Title: Newly made proteins of human alveolar type 2 cells grown in decellularized lung slices: healthy and COPD cells at days 7 and 13, and TGF-β1-treated healthy cells

Type 2 alveolar epithelial cells were isolated from healthy and COPD human lungs and seeded into decellularized slices of healthy human lung, then cultured for up to 13 days. Heavy-isotope lysine and arginine in the medium label only proteins the cells make during culture, which separates them from the unlabelled matrix of the slice. From day 7, some healthy-cell cultures received TGF-β1, a cytokine that drives fibrotic remodelling and extracellular matrix production.

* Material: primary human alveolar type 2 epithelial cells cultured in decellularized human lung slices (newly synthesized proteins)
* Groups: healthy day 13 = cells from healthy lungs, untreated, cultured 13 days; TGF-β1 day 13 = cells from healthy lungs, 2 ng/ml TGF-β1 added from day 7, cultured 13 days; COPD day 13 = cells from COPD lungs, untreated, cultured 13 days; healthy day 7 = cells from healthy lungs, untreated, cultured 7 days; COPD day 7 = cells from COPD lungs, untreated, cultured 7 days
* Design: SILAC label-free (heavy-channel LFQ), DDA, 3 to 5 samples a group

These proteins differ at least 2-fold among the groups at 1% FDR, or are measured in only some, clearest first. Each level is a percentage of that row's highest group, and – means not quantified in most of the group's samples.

* TGFBI, Transforming growth factor-beta-induced protein ig-h3 | healthy day 13 = 7, TGF-β1 day 13 = 100, COPD day 13 = 9, healthy day 7 = 6, COPD day 7 = 6
* CALD1, Caldesmon | healthy day 13 = 9, TGF-β1 day 13 = 100, COPD day 13 = 5, healthy day 7 = 7, COPD day 7 = 4
* ITGAV, Integrin alpha-V | healthy day 13 = 5, TGF-β1 day 13 = 100, COPD day 13 = 7, healthy day 7 = 5, COPD day 7 = 5
* SERPINA3, Alpha-1-antichymotrypsin | healthy day 13 = 4, TGF-β1 day 13 = 100, COPD day 13 = 6, healthy day 7 = 4, COPD day 7 = 8
* LAMC2, Laminin subunit gamma-2 | healthy day 13 = 10, TGF-β1 day 13 = 100, COPD day 13 = 14, healthy day 7 = 8, COPD day 7 = 6
* TAGLN, Transgelin | healthy day 13 = 9, TGF-β1 day 13 = 100, COPD day 13 = 4, healthy day 7 = 6, COPD day 7 = 6
* ANGPTL4, Angiopoietin-related protein 4 | healthy day 13 = 3, TGF-β1 day 13 = 100, COPD day 13 = 5, healthy day 7 = 5, COPD day 7 = 2
* VIM, Vimentin | healthy day 13 = 8, TGF-β1 day 13 = 100, COPD day 13 = 6, healthy day 7 = 10, COPD day 7 = 7
* ITGB6, Integrin beta-6 | healthy day 13 = 15, TGF-β1 day 13 = 100, COPD day 13 = 17, healthy day 7 = 11, COPD day 7 = 11
* FN1, Fibronectin | healthy day 13 = 7, TGF-β1 day 13 = 100, COPD day 13 = 12, healthy day 7 = 11, COPD day 7 = 11
* THBS1, Thrombospondin-1 | healthy day 13 = 10, TGF-β1 day 13 = 100, COPD day 13 = 11, healthy day 7 = 14, COPD day 7 = 16
* PALLD, Palladin | healthy day 13 = 11, TGF-β1 day 13 = 100, COPD day 13 = 15, healthy day 7 = 10, COPD day 7 = 8
* PDLIM4, PDZ and LIM domain protein 4 | healthy day 13 = 9, TGF-β1 day 13 = 100, COPD day 13 = 10, healthy day 7 = 15, COPD day 7 = –
* CCN2, CCN family member 2 | healthy day 13 = 13, TGF-β1 day 13 = 100, COPD day 13 = 10, healthy day 7 = 22, COPD day 7 = 13
* ITGA2, Integrin alpha-2 | healthy day 13 = 33, TGF-β1 day 13 = 100, COPD day 13 = 29, healthy day 7 = 19, COPD day 7 = 14
* DPYSL3, Dihydropyrimidinase-related protein 3 | healthy day 13 = 13, TGF-β1 day 13 = 100, COPD day 13 = 13, healthy day 7 = 14, COPD day 7 = 10
* PTPN23, Tyrosine-protein phosphatase non-receptor type 23 | healthy day 13 = 9, TGF-β1 day 13 = 100, COPD day 13 = 8, healthy day 7 = 9, COPD day 7 = 10
* LAMB3, Laminin subunit beta-3 | healthy day 13 = 20, TGF-β1 day 13 = 100, COPD day 13 = 25, healthy day 7 = 19, COPD day 7 = 13
* LAMA3, Laminin subunit alpha-3 | healthy day 13 = 30, TGF-β1 day 13 = 100, COPD day 13 = 40, healthy day 7 = 22, COPD day 7 = 16
* TPM1, Tropomyosin alpha-1 chain | healthy day 13 = 31, TGF-β1 day 13 = 100, COPD day 13 = 26, healthy day 7 = 32, COPD day 7 = 18
* PDLIM7, PDZ and LIM domain protein 7 | healthy day 13 = 10, TGF-β1 day 13 = 100, COPD day 13 = 8, healthy day 7 = 16, COPD day 7 = 18
* HSPB1, Heat shock protein beta-1 | healthy day 13 = 54, TGF-β1 day 13 = 100, COPD day 13 = 42, healthy day 7 = 28, COPD day 7 = 21
* ICAM1, Intercellular adhesion molecule 1 | healthy day 13 = 18, TGF-β1 day 13 = 100, COPD day 13 = 29, healthy day 7 = 35, COPD day 7 = 46
* TP53I3, Quinone oxidoreductase PIG3 | healthy day 13 = 14, TGF-β1 day 13 = 100, COPD day 13 = 14, healthy day 7 = 18, COPD day 7 = 13
* DSP, Desmoplakin | healthy day 13 = 94, TGF-β1 day 13 = 100, COPD day 13 = 44, healthy day 7 = 24, COPD day 7 = 9
* TNC, Tenascin | healthy day 13 = 19, TGF-β1 day 13 = 100, COPD day 13 = 26, healthy day 7 = 20, COPD day 7 = 29
* CTSB, Cathepsin B | healthy day 13 = 45, TGF-β1 day 13 = 100, COPD day 13 = 42, healthy day 7 = 23, COPD day 7 = 18
* PRSS23, Serine protease 23 | healthy day 13 = 19, TGF-β1 day 13 = 100, COPD day 13 = 20, healthy day 7 = 26, COPD day 7 = 20
* PCNA, Proliferating cell nuclear antigen | healthy day 13 = 24, TGF-β1 day 13 = 15, COPD day 13 = 20, healthy day 7 = 84, COPD day 7 = 100
* SQSTM1, Sequestosome-1 | healthy day 13 = 26, TGF-β1 day 13 = 11, COPD day 13 = 62, healthy day 7 = 66, COPD day 7 = 100
* LGALS7, Galectin-7 | healthy day 13 = 78, TGF-β1 day 13 = 91, COPD day 13 = 100, healthy day 7 = 14, COPD day 7 = 11
* MFGE8, Lactadherin | healthy day 13 = 33, TGF-β1 day 13 = 100, COPD day 13 = 49, healthy day 7 = 21, COPD day 7 = 22
* EPX, Eosinophil peroxidase | healthy day 13 = 70, TGF-β1 day 13 = 100, COPD day 13 = 17, healthy day 7 = 13, COPD day 7 = –
* TYMP, Thymidine phosphorylase | healthy day 13 = 15, TGF-β1 day 13 = 100, COPD day 13 = 17, healthy day 7 = 14, COPD day 7 = 16
* ACTN1, Alpha-actinin-1 | healthy day 13 = 41, TGF-β1 day 13 = 100, COPD day 13 = 46, healthy day 7 = 27, COPD day 7 = 23
* BASP1, Brain acid soluble protein 1 | healthy day 13 = 55, TGF-β1 day 13 = 100, COPD day 13 = 34, healthy day 7 = 30, COPD day 7 = 19
* NHERF1, Na(+)/H(+) exchange regulatory cofactor NHE-RF1 | healthy day 13 = 100, TGF-β1 day 13 = 22, COPD day 13 = 60, healthy day 7 = 66, COPD day 7 = 37
* SDC4, Syndecan-4 | healthy day 13 = 43, TGF-β1 day 13 = 100, COPD day 13 = 26, healthy day 7 = 89, COPD day 7 = 63
* TINAGL1, Tubulointerstitial nephritis antigen-like | healthy day 13 = 51, TGF-β1 day 13 = 100, COPD day 13 = 37, healthy day 7 = 31, COPD day 7 = 23
* PDXK, Pyridoxal kinase | healthy day 13 = 43, TGF-β1 day 13 = 100, COPD day 13 = 51, healthy day 7 = 41, COPD day 7 = 36
* SOD2, Superoxide dismutase [Mn], mitochondrial | healthy day 13 = 38, TGF-β1 day 13 = 100, COPD day 13 = 38, healthy day 7 = 27, COPD day 7 = 23
* DBN1, Drebrin | healthy day 13 = 42, TGF-β1 day 13 = 100, COPD day 13 = 32, healthy day 7 = 40, COPD day 7 = 27
* ETHE1, Persulfide dioxygenase ETHE1, mitochondrial | healthy day 13 = 70, TGF-β1 day 13 = 100, COPD day 13 = 81, healthy day 7 = 27, COPD day 7 = 30
* PRDX5, Peroxiredoxin-5, mitochondrial | healthy day 13 = 80, TGF-β1 day 13 = 100, COPD day 13 = 67, healthy day 7 = 50, COPD day 7 = 45
* TMSB4X, Thymosin beta-4 | healthy day 13 = 59, TGF-β1 day 13 = 100, COPD day 13 = 41, healthy day 7 = 98, COPD day 7 = 75
* OCIAD2, OCIA domain-containing protein 2 | healthy day 13 = 49, TGF-β1 day 13 = 100, COPD day 13 = 40, healthy day 7 = 44, COPD day 7 = 30
* FLNB, Filamin-B | healthy day 13 = 49, TGF-β1 day 13 = 100, COPD day 13 = 44, healthy day 7 = 46, COPD day 7 = 34
* GSN, Gelsolin | healthy day 13 = 58, TGF-β1 day 13 = 100, COPD day 13 = 54, healthy day 7 = 51, COPD day 7 = 46
* GM2A, Ganglioside GM2 activator | healthy day 13 = 100, TGF-β1 day 13 = 70, COPD day 13 = 95, healthy day 7 = 37, COPD day 7 = 53
* HDHD3, Haloacid dehalogenase-like hydrolase domain-containing protein 3 | healthy day 13 = 100, TGF-β1 day 13 = 68, COPD day 13 = 76, healthy day 7 = 38, COPD day 7 = –
* FTH1, Ferritin heavy chain | healthy day 13 = 36, TGF-β1 day 13 = 92, COPD day 13 = 59, healthy day 7 = 100, COPD day 7 = 81
* TPP1, Tripeptidyl-peptidase 1 | healthy day 13 = 64, TGF-β1 day 13 = 100, COPD day 13 = 58, healthy day 7 = 42, COPD day 7 = 45
* PDAP1, 28 kDa heat- and acid-stable phosphoprotein | healthy day 13 = 41, TGF-β1 day 13 = 41, COPD day 13 = 49, healthy day 7 = 93, COPD day 7 = 100
* CKMT1A, Creatine kinase U-type, mitochondrial | healthy day 13 = 100, TGF-β1 day 13 = 66, COPD day 13 = 79, healthy day 7 = 49, COPD day 7 = 44
* SRI, Sorcin | healthy day 13 = 73, TGF-β1 day 13 = 100, COPD day 13 = 72, healthy day 7 = 42, COPD day 7 = 54
* CTSD, Cathepsin D | healthy day 13 = 68, TGF-β1 day 13 = 100, COPD day 13 = 52, healthy day 7 = 46, COPD day 7 = 43
* PTGES3, Prostaglandin E synthase 3 | healthy day 13 = 64, TGF-β1 day 13 = 65, COPD day 13 = 44, healthy day 7 = 100, COPD day 7 = 99
* ADIRF, Adipogenesis regulatory factor | healthy day 13 = 100, TGF-β1 day 13 = 43, COPD day 13 = 78, healthy day 7 = 63, COPD day 7 = 58
* TPM4, Tropomyosin alpha-4 chain | healthy day 13 = 48, TGF-β1 day 13 = 100, COPD day 13 = 45, healthy day 7 = 63, COPD day 7 = 51
* TAGLN2, Transgelin-2 | healthy day 13 = 59, TGF-β1 day 13 = 100, COPD day 13 = 49, healthy day 7 = 70, COPD day 7 = 61
* RPL21, Large ribosomal subunit protein eL21 | healthy day 13 = 48, TGF-β1 day 13 = 54, COPD day 13 = 62, healthy day 7 = 100, COPD day 7 = 69
* RPL24, Large ribosomal subunit protein eL24 | healthy day 13 = 66, TGF-β1 day 13 = 50, COPD day 13 = 50, healthy day 7 = 100, COPD day 7 = 91

The TGF-β1-treated cultures stand out. Their highest rows are classic TGF-β-responsive proteins: TGFBI, CCN2 (CTGF), fibronectin, thrombospondin-1, tenascin and integrin β6, along with the contractile and cytoskeletal proteins transgelin, caldesmon, palladin and vimentin, and all three chains of laminin-332 (LAMA3, LAMB3, LAMC2). PCNA is highest in the day-7 cultures, which fits the reduced proliferation expected with longer culture and with TGF-β1 treatment.